Proteins of human trophectoderm stem cells, their secreted extracellular vesicles and extruded nanovesicles (rows 1–242 of 1455)

Human trophectoderm stem cells, which model the outer embryonic layer that attaches to the uterine lining, were compared in three forms: whole-cell lysate, extracellular vesicles released by the cells into culture, and nanovesicles made by forcing the cells through membranes of small pore size. Extrusion yields vesicles of similar size to natural extracellular vesicles much faster and in greater amounts. Extracellular vesicles from the embryo are thought to help it attach to the endometrium during implantation.

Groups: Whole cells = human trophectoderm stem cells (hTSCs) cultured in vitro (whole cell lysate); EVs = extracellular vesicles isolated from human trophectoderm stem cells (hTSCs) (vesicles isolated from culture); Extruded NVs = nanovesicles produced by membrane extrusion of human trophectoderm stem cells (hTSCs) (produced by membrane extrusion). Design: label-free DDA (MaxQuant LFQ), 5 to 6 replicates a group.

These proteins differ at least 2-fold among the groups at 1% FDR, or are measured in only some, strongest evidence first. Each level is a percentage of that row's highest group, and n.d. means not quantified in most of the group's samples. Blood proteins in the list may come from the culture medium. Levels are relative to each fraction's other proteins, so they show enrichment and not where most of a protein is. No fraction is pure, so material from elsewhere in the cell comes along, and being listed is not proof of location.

ANXA6 Annexin A6  Whole cells = 35, EVs = 100, Extruded NVs = <1
FARP1 FERM, ARHGEF and pleckstrin domain-containing protein 1  Whole cells = <1, EVs = 100, Extruded NVs = 2
CDCP1 CUB domain-containing protein 1  Whole cells = <1, EVs = 100, Extruded NVs = 1
EVA1B Protein eva-1 homolog B  Whole cells = <1, EVs = 100, Extruded NVs = n.d.
LMNA Prelamin-A/C  Whole cells = 100, EVs = <1, Extruded NVs = 91
DHX9 ATP-dependent RNA helicase A  Whole cells = 100, EVs = 1, Extruded NVs = 80
ANXA1 Annexin A1  Whole cells = 77, EVs = 100, Extruded NVs = 3
ARHGDIA Rho GDP-dissociation inhibitor 1  Whole cells = 100, EVs = 94, Extruded NVs = 1
EDIL3 EGF-like repeat and discoidin I-like domain-containing protein 3  Whole cells = n.d., EVs = 100, Extruded NVs = <1
STOM Stomatin  Whole cells = 2, EVs = 100, Extruded NVs = 9
WARS1 Tryptophan--tRNA ligase, cytoplasmic  Whole cells = 84, EVs = 100, Extruded NVs = 1
XRCC5 X-ray repair cross-complementing protein 5  Whole cells = 100, EVs = <1, Extruded NVs = 24
ANXA5 Annexin A5  Whole cells = 41, EVs = 100, Extruded NVs = 1
PPA1 Inorganic pyrophosphatase  Whole cells = 97, EVs = 100, Extruded NVs = 2
ITGA1 Integrin alpha-1  Whole cells = 2, EVs = 100, Extruded NVs = 4
ATP2B1 Plasma membrane calcium-transporting ATPase 1  Whole cells = 2, EVs = 100, Extruded NVs = 5
MYO10 Unconventional myosin-X  Whole cells = <1, EVs = 100, Extruded NVs = 1
RFTN1 Raftlin  Whole cells = 2, EVs = 100, Extruded NVs = 4
NRP1 Neuropilin-1  Whole cells = 3, EVs = 100, Extruded NVs = 7
STXBP3 Syntaxin-binding protein 3  Whole cells = 3, EVs = 100, Extruded NVs = n.d.
ITGA2 Integrin alpha-2  Whole cells = 5, EVs = 100, Extruded NVs = 5
NT5E 5'-nucleotidase  Whole cells = 5, EVs = 100, Extruded NVs = 8
ALDOC Fructose-bisphosphate aldolase C  Whole cells = 100, EVs = 86, Extruded NVs = 3
TAGLN Transgelin  Whole cells = 100, EVs = 51, Extruded NVs = 1
RAP2B Ras-related protein Rap-2b  Whole cells = 1, EVs = 100, Extruded NVs = <1
CACNA2D1 Voltage-dependent calcium channel subunit alpha-2/delta-1  Whole cells = 4, EVs = 100, Extruded NVs = 9
PLXNB2 Plexin-B2  Whole cells = 4, EVs = 100, Extruded NVs = 13
GNAS Guanine nucleotide-binding protein G(s) subunit alpha isoforms XLas  Whole cells = 4, EVs = 100, Extruded NVs = 6
JUP Junction plakoglobin  Whole cells = 4, EVs = 100, Extruded NVs = 5
ABCC1 Multidrug resistance-associated protein 1  Whole cells = 3, EVs = 100, Extruded NVs = 7
SLC3A2 Amino acid transporter heavy chain SLC3A2  Whole cells = 6, EVs = 100, Extruded NVs = 3
ITGA3 Integrin alpha-3  Whole cells = 1, EVs = 100, Extruded NVs = 3
XRCC6 X-ray repair cross-complementing protein 6  Whole cells = 100, EVs = 1, Extruded NVs = 33
PDGFRA Platelet-derived growth factor receptor alpha  Whole cells = 2, EVs = 100, Extruded NVs = 32
ATP2B4 Plasma membrane calcium-transporting ATPase 4  Whole cells = 5, EVs = 100, Extruded NVs = 9
ANPEP Aminopeptidase N  Whole cells = 2, EVs = 100, Extruded NVs = 3
ACO1 Cytoplasmic aconitate hydratase  Whole cells = 68, EVs = 100, Extruded NVs = 2
ALDH18A1 Delta-1-pyrroline-5-carboxylate synthase  Whole cells = 80, EVs = 2, Extruded NVs = 100
EPHB2 Ephrin type-B receptor 2  Whole cells = 5, EVs = 100, Extruded NVs = 7
CTNND1 Catenin delta-1  Whole cells = 6, EVs = 100, Extruded NVs = 9
MSN Moesin  Whole cells = 20, EVs = 100, Extruded NVs = 6
GNA11 Guanine nucleotide-binding protein subunit alpha-11  Whole cells = 7, EVs = 100, Extruded NVs = 5
LRRC59 Leucine-rich repeat-containing protein 59  Whole cells = 48, EVs = 5, Extruded NVs = 100
TRPA1 Transient receptor potential cation channel subfamily A member 1  Whole cells = 3, EVs = 100, Extruded NVs = 12
MMP14 Matrix metalloproteinase-14  Whole cells = 4, EVs = 100, Extruded NVs = 16
HNRNPM Heterogeneous nuclear ribonucleoprotein M  Whole cells = 100, EVs = 2, Extruded NVs = 49
ALDOA Fructose-bisphosphate aldolase A  Whole cells = 100, EVs = 99, Extruded NVs = 6
THBS1 Thrombospondin-1  Whole cells = 6, EVs = 100, Extruded NVs = 5
ITGAV Integrin alpha-V  Whole cells = 6, EVs = 100, Extruded NVs = 7
COL12A1 Collagen alpha-1(XII) chain  Whole cells = 5, EVs = 100, Extruded NVs = 19
CDC37 Hsp90 co-chaperone Cdc37  Whole cells = 100, EVs = 48, Extruded NVs = 3
ILF2 Interleukin enhancer-binding factor 2  Whole cells = 100, EVs = 2, Extruded NVs = 96
GNAI2 Guanine nucleotide-binding protein G(i) subunit alpha-2  Whole cells = 5, EVs = 100, Extruded NVs = 6
CNP 2',3'-cyclic-nucleotide 3'-phosphodiesterase  Whole cells = 5, EVs = 100, Extruded NVs = 5
ENO1 Alpha-enolase  Whole cells = 97, EVs = 100, Extruded NVs = 4
ITGA6 Integrin alpha-6  Whole cells = 3, EVs = 100, Extruded NVs = 3
SH3BP4 SH3 domain-binding protein 4  Whole cells = 3, EVs = 100, Extruded NVs = 8
PAICS Bifunctional phosphoribosylaminoimidazole carboxylase/phosphoribosylaminoimidazole succinocarboxamide synthetase  Whole cells = 100, EVs = 85, Extruded NVs = 3
MYO1C Unconventional myosin-Ic  Whole cells = 7, EVs = 100, Extruded NVs = 11
ANXA11 Annexin A11  Whole cells = 52, EVs = 100, Extruded NVs = 3
ABCG2 Broad substrate specificity ATP-binding cassette transporter ABCG2  Whole cells = 7, EVs = 100, Extruded NVs = 10
ITGA5 Integrin alpha-5  Whole cells = 6, EVs = 100, Extruded NVs = 9
IMMT MICOS complex subunit MIC60  Whole cells = 31, EVs = 2, Extruded NVs = 100
FMNL2 Formin-like protein 2  Whole cells = 5, EVs = 100, Extruded NVs = 7
FAP Prolyl endopeptidase FAP  Whole cells = 1, EVs = 100, Extruded NVs = 11
KRT18 Keratin, type I cytoskeletal 18  Whole cells = 100, EVs = 3, Extruded NVs = 50
LLGL1 Lethal(2) giant larvae protein homolog 1  Whole cells = 2, EVs = 100, Extruded NVs = n.d.
MAN2A1 Alpha-mannosidase 2  Whole cells = 45, EVs = 3, Extruded NVs = 100
CDV3 Protein CDV3 homolog  Whole cells = 100, EVs = 16, Extruded NVs = 2
SLC2A1 Solute carrier family 2, facilitated glucose transporter member 1  Whole cells = 7, EVs = 100, Extruded NVs = 30
GNA13 Guanine nucleotide-binding protein subunit alpha-13  Whole cells = 1, EVs = 100, Extruded NVs = n.d.
IMPDH2 Inosine-5'-monophosphate dehydrogenase 2  Whole cells = 100, EVs = 96, Extruded NVs = 3
NCLN BOS complex subunit NCLN  Whole cells = 28, EVs = 5, Extruded NVs = 100
SLC1A5 Neutral amino acid transporter B(0)  Whole cells = 6, EVs = 100, Extruded NVs = 8
DLG1 Disks large homolog 1  Whole cells = 4, EVs = 100, Extruded NVs = 2
SNAP23 Synaptosomal-associated protein 23  Whole cells = 6, EVs = 100, Extruded NVs = 7
ATP1B3 Sodium/potassium-transporting ATPase subunit beta-3  Whole cells = 6, EVs = 100, Extruded NVs = 8
COL6A1 Collagen alpha-1(VI) chain  Whole cells = 5, EVs = 100, Extruded NVs = 3
IARS2 Isoleucine--tRNA ligase, mitochondrial  Whole cells = 22, EVs = 5, Extruded NVs = 100
TPM2 Tropomyosin beta chain  Whole cells = 100, EVs = 53, Extruded NVs = 5
EZR Ezrin  Whole cells = 21, EVs = 100, Extruded NVs = 3
EPB41L2 Band 4.1-like protein 2  Whole cells = 6, EVs = 100, Extruded NVs = 9
PDGFRB Platelet-derived growth factor receptor beta  Whole cells = n.d., EVs = 100, Extruded NVs = 2
NME1/NME2 Nucleoside diphosphate kinase A  Whole cells = 68, EVs = 100, Extruded NVs = 3
MYH10 Myosin-10  Whole cells = 30, EVs = 4, Extruded NVs = 100
RRAS Ras-related protein R-Ras  Whole cells = 5, EVs = 100, Extruded NVs = 5
BSG Basigin  Whole cells = 7, EVs = 100, Extruded NVs = 12
HLA-A HLA class I histocompatibility antigen, A alpha chain  Whole cells = 8, EVs = 100, Extruded NVs = 20
CD81 CD81 antigen  Whole cells = 5, EVs = 100, Extruded NVs = 5
NRAS GTPase NRas  Whole cells = 5, EVs = 100, Extruded NVs = 4
EPHA2 Ephrin type-A receptor 2  Whole cells = 7, EVs = 100, Extruded NVs = 11
VIM Vimentin  Whole cells = 100, EVs = 5, Extruded NVs = 77
MYO1B Unconventional myosin-Ib  Whole cells = 7, EVs = 100, Extruded NVs = 16
EPB41L5 Band 4.1-like protein 5  Whole cells = n.d., EVs = 100, Extruded NVs = 2
CTNNB1 Catenin beta-1  Whole cells = 10, EVs = 100, Extruded NVs = 7
CCT2 T-complex protein 1 subunit beta  Whole cells = 100, EVs = 92, Extruded NVs = 6
COL6A2 Collagen alpha-2(VI) chain  Whole cells = 6, EVs = 100, Extruded NVs = 6
DPP4 Dipeptidyl peptidase 4  Whole cells = 3, EVs = 100, Extruded NVs = 8
L1CAM Neural cell adhesion molecule L1  Whole cells = 4, EVs = 100, Extruded NVs = 17
ITGB1 Integrin beta-1  Whole cells = 9, EVs = 100, Extruded NVs = 15
NOTCH2 Neurogenic locus notch homolog protein 2  Whole cells = 6, EVs = 100, Extruded NVs = 3
RAP1B/RAP1BL Ras-related protein Rap-1b  Whole cells = 11, EVs = 100, Extruded NVs = 8
HADHB Trifunctional enzyme subunit beta, mitochondrial  Whole cells = 40, EVs = 5, Extruded NVs = 100
RALB Ras-related protein Ral-B  Whole cells = 4, EVs = 100, Extruded NVs = 8
ALCAM CD166 antigen  Whole cells = 4, EVs = 100, Extruded NVs = 9
HNRNPH1 Heterogeneous nuclear ribonucleoprotein H  Whole cells = 100, EVs = 3, Extruded NVs = 35
PRDX1 Peroxiredoxin-1  Whole cells = 100, EVs = 82, Extruded NVs = 9
KRT8 Keratin, type II cytoskeletal 8  Whole cells = 100, EVs = 6, Extruded NVs = 51
MME Neprilysin  Whole cells = 2, EVs = 100, Extruded NVs = 10
CFL1 Cofilin-1  Whole cells = 32, EVs = 100, Extruded NVs = 4
ITGA11 Integrin alpha-11  Whole cells = 5, EVs = 100, Extruded NVs = 7
PTK7 Inactive tyrosine-protein kinase 7  Whole cells = 3, EVs = 100, Extruded NVs = 4
EGFR Epidermal growth factor receptor  Whole cells = 9, EVs = 100, Extruded NVs = 7
PPFIBP1 Liprin-beta-1  Whole cells = 7, EVs = 100, Extruded NVs = 6
FAM114A1 Protein NOXP20  Whole cells = 100, EVs = 42, Extruded NVs = 3
COL6A3 Collagen alpha-3(VI) chain  Whole cells = 9, EVs = 100, Extruded NVs = 12
HSD17B4 Peroxisomal multifunctional enzyme type 2  Whole cells = 37, EVs = 6, Extruded NVs = 100
MCAM Cell surface glycoprotein MUC18  Whole cells = 5, EVs = 100, Extruded NVs = n.d.
CAPZA1 F-actin-capping protein subunit alpha-1  Whole cells = 68, EVs = 100, Extruded NVs = 6
YWHAZ 14-3-3 protein zeta/delta  Whole cells = 51, EVs = 100, Extruded NVs = 8
SCRIB Protein scribble homolog  Whole cells = 5, EVs = 100, Extruded NVs = 3
GNAI3 Guanine nucleotide-binding protein G(i) subunit alpha-3  Whole cells = 9, EVs = 100, Extruded NVs = n.d.
ATP1A1 Sodium/potassium-transporting ATPase subunit alpha-1  Whole cells = 10, EVs = 100, Extruded NVs = 13
TPBG Trophoblast glycoprotein  Whole cells = 5, EVs = 100, Extruded NVs = 8
PRKDC DNA-dependent protein kinase catalytic subunit  Whole cells = 66, EVs = 1, Extruded NVs = 100
CTNNA1 Catenin alpha-1  Whole cells = 11, EVs = 100, Extruded NVs = 8
CASK Peripheral plasma membrane protein CASK  Whole cells = n.d., EVs = 100, Extruded NVs = 2
CEP170 Centrosomal protein of 170 kDa  Whole cells = 100, EVs = 5, Extruded NVs = n.d.
SLC38A2 Sodium-coupled neutral amino acid symporter 2  Whole cells = 10, EVs = 100, Extruded NVs = 14
TXNIP Thioredoxin-interacting protein  Whole cells = n.d., EVs = 100, Extruded NVs = 4
CAPZB F-actin-capping protein subunit beta  Whole cells = 62, EVs = 100, Extruded NVs = 6
CD276 CD276 antigen  Whole cells = 5, EVs = 100, Extruded NVs = 7
RAB13 Ras-related protein Rab-13  Whole cells = 9, EVs = 100, Extruded NVs = 17
VCAM1 Vascular cell adhesion protein 1  Whole cells = 6, EVs = 100, Extruded NVs = 52
ICAM1 Intercellular adhesion molecule 1  Whole cells = 6, EVs = 100, Extruded NVs = 11
CACYBP Calcyclin-binding protein  Whole cells = 100, EVs = 30, Extruded NVs = 5
RAB23 Ras-related protein Rab-23  Whole cells = 5, EVs = 100, Extruded NVs = 7
SLC4A7 Sodium bicarbonate cotransporter 3  Whole cells = 5, EVs = 100, Extruded NVs = 10
UBA1 Ubiquitin-like modifier-activating enzyme 1  Whole cells = 100, EVs = 74, Extruded NVs = 2
MFGE8 Lactadherin  Whole cells = n.d., EVs = 100, Extruded NVs = 2
ADGRE5 Adhesion G protein-coupled receptor E5  Whole cells = 5, EVs = 100, Extruded NVs = 14
HNRNPD Heterogeneous nuclear ribonucleoprotein D0  Whole cells = 64, EVs = 6, Extruded NVs = 100
VCL Vinculin  Whole cells = 74, EVs = 100, Extruded NVs = 6
RPS21 Small ribosomal subunit protein eS21  Whole cells = 100, EVs = 30, Extruded NVs = 4
CPT2 Carnitine O-palmitoyltransferase 2, mitochondrial  Whole cells = 34, EVs = 8, Extruded NVs = 100
ITGB5 Integrin beta-5  Whole cells = 4, EVs = 100, Extruded NVs = 7
SERPINB6 Serpin B6  Whole cells = 50, EVs = 100, Extruded NVs = 6
SRRM2 Serine/arginine repetitive matrix protein 2  Whole cells = 100, EVs = n.d., Extruded NVs = 4
F3 Tissue factor  Whole cells = <1, EVs = 100, Extruded NVs = 2
EFTUD2 116 kDa U5 small nuclear ribonucleoprotein component  Whole cells = 100, EVs = 5, Extruded NVs = 79
DIP2B Disco-interacting protein 2 homolog B  Whole cells = 5, EVs = 100, Extruded NVs = 10
FRMD6 FERM domain-containing protein 6  Whole cells = 5, EVs = 100, Extruded NVs = 4
ATAD3A ATPase family AAA domain-containing protein 3A  Whole cells = 31, EVs = 8, Extruded NVs = 100
EHD4 EH domain-containing protein 4  Whole cells = 16, EVs = 100, Extruded NVs = 8
TMEM200A Transmembrane protein 200A  Whole cells = 4, EVs = 100, Extruded NVs = 7
UBAP2L Ubiquitin-associated protein 2-like  Whole cells = 100, EVs = 5, Extruded NVs = 4
YWHAB 14-3-3 protein beta/alpha  Whole cells = 62, EVs = 100, Extruded NVs = 9
YWHAE 14-3-3 protein epsilon  Whole cells = 49, EVs = 100, Extruded NVs = 6
EHD2 EH domain-containing protein 2  Whole cells = 9, EVs = 100, Extruded NVs = 12
NPM1 Nucleophosmin  Whole cells = 100, EVs = 6, Extruded NVs = 27
JAK1 Tyrosine-protein kinase JAK1  Whole cells = 2, EVs = 100, Extruded NVs = 4
KRT19 Keratin, type I cytoskeletal 19  Whole cells = 100, EVs = 5, Extruded NVs = 62
ITGB3 Integrin beta-3  Whole cells = 10, EVs = 100, Extruded NVs = 16
HNRNPR Heterogeneous nuclear ribonucleoprotein R  Whole cells = 93, EVs = 4, Extruded NVs = 100
RPSA Small ribosomal subunit protein uS2  Whole cells = 100, EVs = 44, Extruded NVs = 10
CTTN Src substrate cortactin  Whole cells = 100, EVs = 36, Extruded NVs = 8
RRBP1 Ribosome-binding protein 1  Whole cells = 74, EVs = 5, Extruded NVs = 100
PTBP1 Polypyrimidine tract-binding protein 1  Whole cells = 100, EVs = 9, Extruded NVs = 80
PSMA5 Proteasome subunit alpha type-5  Whole cells = 100, EVs = 61, Extruded NVs = 8
ANXA2/ANXA2P2 Annexin A2  Whole cells = 51, EVs = 100, Extruded NVs = 11
CCT4 T-complex protein 1 subunit delta  Whole cells = 100, EVs = 58, Extruded NVs = 6
SLC4A4 Electrogenic sodium bicarbonate cotransporter 1  Whole cells = 12, EVs = 100, Extruded NVs = 15
CD9 CD9 antigen  Whole cells = 5, EVs = 100, Extruded NVs = 7
FAT1 Protocadherin Fat 1  Whole cells = n.d., EVs = 100, Extruded NVs = 5
RALA Ras-related protein Ral-A  Whole cells = 7, EVs = 100, Extruded NVs = 13
FERMT2 Fermitin family homolog 2  Whole cells = 17, EVs = 100, Extruded NVs = 8
PXDN Peroxidasin homolog  Whole cells = 7, EVs = 100, Extruded NVs = 12
SUCLG2 Succinate--CoA ligase [GDP-forming] subunit beta, mitochondrial  Whole cells = 34, EVs = 6, Extruded NVs = 100
NCSTN Nicastrin  Whole cells = 11, EVs = 100, Extruded NVs = 27
ACSL4 Long-chain-fatty-acid--CoA ligase 4  Whole cells = 11, EVs = 100, Extruded NVs = 31
NNT NAD(P) transhydrogenase, mitochondrial  Whole cells = 25, EVs = 4, Extruded NVs = 100
ACAA2 3-ketoacyl-CoA thiolase, mitochondrial  Whole cells = 51, EVs = 7, Extruded NVs = 100
SFXN1 Sideroflexin-1  Whole cells = 29, EVs = 5, Extruded NVs = 100
RP2 Protein XRP2  Whole cells = 5, EVs = 100, Extruded NVs = n.d.
AGPS Alkyldihydroxyacetonephosphate synthase, peroxisomal  Whole cells = 34, EVs = 4, Extruded NVs = 100
RAB8A Ras-related protein Rab-8A  Whole cells = 13, EVs = 100, Extruded NVs = 24
CAPNS1 Calpain small subunit 1  Whole cells = 100, EVs = 80, Extruded NVs = 11
RAB27B Ras-related protein Rab-27B  Whole cells = 10, EVs = 100, Extruded NVs = 62
IKBIP Inhibitor of nuclear factor kappa-B kinase-interacting protein  Whole cells = 21, EVs = 7, Extruded NVs = 100
SLC2A3 Solute carrier family 2, facilitated glucose transporter member 3  Whole cells = 7, EVs = 100, Extruded NVs = 14
TAGLN2 Transgelin-2  Whole cells = 100, EVs = 59, Extruded NVs = 4
GNB1 Guanine nucleotide-binding protein G(I)/G(S)/G(T) subunit beta-1  Whole cells = 6, EVs = 100, Extruded NVs = 8
TNFRSF10B Tumor necrosis factor receptor superfamily member 10B  Whole cells = 8, EVs = 100, Extruded NVs = 12
MAP4K4 Mitogen-activated protein kinase kinase kinase kinase 4  Whole cells = 7, EVs = 100, Extruded NVs = 9
ATP5F1A ATP synthase F(1) complex subunit alpha, mitochondrial  Whole cells = 42, EVs = 11, Extruded NVs = 100
PFN1 Profilin-1  Whole cells = 100, EVs = 98, Extruded NVs = 8
GNAI1 Guanine nucleotide-binding protein G(i) subunit alpha-1  Whole cells = 9, EVs = 100, Extruded NVs = n.d.
VAPA Vesicle-associated membrane protein-associated protein A  Whole cells = 44, EVs = 9, Extruded NVs = 100
MOGS Mannosyl-oligosaccharide glucosidase  Whole cells = 27, EVs = 12, Extruded NVs = 100
DLAT Dihydrolipoyllysine-residue acetyltransferase component of pyruvate dehydrogenase complex, mitochondrial  Whole cells = 23, EVs = 5, Extruded NVs = 100
ATP5PO ATP synthase peripheral stalk subunit OSCP, mitochondrial  Whole cells = 37, EVs = 7, Extruded NVs = 100
LGALS3BP Galectin-3-binding protein  Whole cells = 12, EVs = 100, Extruded NVs = 22
YWHAQ 14-3-3 protein theta  Whole cells = 42, EVs = 100, Extruded NVs = 5
RNF213 E3 ubiquitin-protein ligase RNF213  Whole cells = 7, EVs = 4, Extruded NVs = 100
SFXN3 Sideroflexin-3  Whole cells = 29, EVs = 7, Extruded NVs = 100
SF3B3 Splicing factor 3B subunit 3  Whole cells = 100, EVs = 2, Extruded NVs = 16
AHCY Adenosylhomocysteinase  Whole cells = 100, EVs = 74, Extruded NVs = 8
OGDH 2-oxoglutarate dehydrogenase complex component E1  Whole cells = 45, EVs = 9, Extruded NVs = 100
ATP5PD ATP synthase peripheral stalk subunit d, mitochondrial  Whole cells = 10, EVs = 4, Extruded NVs = 100
DSG2 Desmoglein-2  Whole cells = 15, EVs = 100, Extruded NVs = 17
CAPZA2 F-actin-capping protein subunit alpha-2  Whole cells = 70, EVs = 100, Extruded NVs = 10
MARCKSL1 MARCKS-related protein  Whole cells = 11, EVs = 100, Extruded NVs = 10
HADHA Trifunctional enzyme subunit alpha, mitochondrial  Whole cells = 47, EVs = 12, Extruded NVs = 100
GK/GK3 Glycerol kinase  Whole cells = 19, EVs = 5, Extruded NVs = 100
CD47 Leukocyte surface antigen CD47  Whole cells = 9, EVs = 100, Extruded NVs = 20
CLIC1 Chloride intracellular channel protein 1  Whole cells = 41, EVs = 100, Extruded NVs = 2
AFDN Afadin  Whole cells = 7, EVs = 100, Extruded NVs = n.d.
YWHAG 14-3-3 protein gamma  Whole cells = 42, EVs = 100, Extruded NVs = 11
ADAMTS1 A disintegrin and metalloproteinase with thrombospondin motifs 1  Whole cells = 20, EVs = 100, Extruded NVs = 2
ERMP1 Endoplasmic reticulum metallopeptidase 1  Whole cells = 13, EVs = 7, Extruded NVs = 100
SERPINE2 Glia-derived nexin  Whole cells = 5, EVs = 100, Extruded NVs = 15
NDUFS3 NADH dehydrogenase [ubiquinone] iron-sulfur protein 3, mitochondrial  Whole cells = 36, EVs = 12, Extruded NVs = 100
ABCC4 ATP-binding cassette sub-family C member 4  Whole cells = 9, EVs = 100, Extruded NVs = 20
IGF2R Cation-independent mannose-6-phosphate receptor  Whole cells = 43, EVs = 10, Extruded NVs = 100
GIPC1 PDZ domain-containing protein GIPC1  Whole cells = 11, EVs = 100, Extruded NVs = 9
ACAT1 Acetyl-CoA acetyltransferase, mitochondrial  Whole cells = 29, EVs = 5, Extruded NVs = 100
CKAP4 Cytoskeleton-associated protein 4  Whole cells = 36, EVs = 12, Extruded NVs = 100
NOMO3/NOMO2 BOS complex subunit NOMO3  Whole cells = 33, EVs = 9, Extruded NVs = 100
PTPN11 Tyrosine-protein phosphatase non-receptor type 11  Whole cells = 84, EVs = 100, Extruded NVs = 8
ARF6 ADP-ribosylation factor 6  Whole cells = 14, EVs = 100, Extruded NVs = 11
YWHAH 14-3-3 protein eta  Whole cells = 50, EVs = 100, Extruded NVs = 8
CALM3/CALM2/CALM1 Calmodulin-3  Whole cells = 51, EVs = 100, Extruded NVs = 11
STT3A Dolichyl-diphosphooligosaccharide--protein glycosyltransferase subunit STT3A  Whole cells = 33, EVs = 10, Extruded NVs = 100
PLEC Plectin  Whole cells = 85, EVs = 14, Extruded NVs = 100
NDUFS1 NADH-ubiquinone oxidoreductase 75 kDa subunit, mitochondrial  Whole cells = 38, EVs = 6, Extruded NVs = 100
PDHB Pyruvate dehydrogenase E1 component subunit beta, mitochondrial  Whole cells = 31, EVs = 6, Extruded NVs = 100
SCP2 Sterol carrier protein 2  Whole cells = 46, EVs = 6, Extruded NVs = 100
STOML2 Stomatin-like protein 2, mitochondrial  Whole cells = 22, EVs = 5, Extruded NVs = 100
FKBP1A Peptidyl-prolyl cis-trans isomerase FKBP1A  Whole cells = 100, EVs = 66, Extruded NVs = 8
SQOR Sulfide:quinone oxidoreductase, mitochondrial  Whole cells = 24, EVs = 10, Extruded NVs = 100
PHB1 Prohibitin 1  Whole cells = 29, EVs = 10, Extruded NVs = 100
GLS Glutaminase kidney isoform, mitochondrial  Whole cells = 61, EVs = 9, Extruded NVs = 100

Plasma-membrane and adhesion proteins, including integrins alpha-1 and alpha-2, CDCP1, stomatin, NT5E, neuropilin-1 and the secreted adhesion protein EDIL3, reach their highest levels in the secreted vesicles and are low in both whole cells and nanovesicles. Nuclear proteins such as lamin A/C and DHX9 peak in whole cells and stay high in nanovesicles but are barely detected in secreted vesicles. This fits nanovesicles being built from whole disrupted cells, contents included, rather than from a selectively packaged cargo.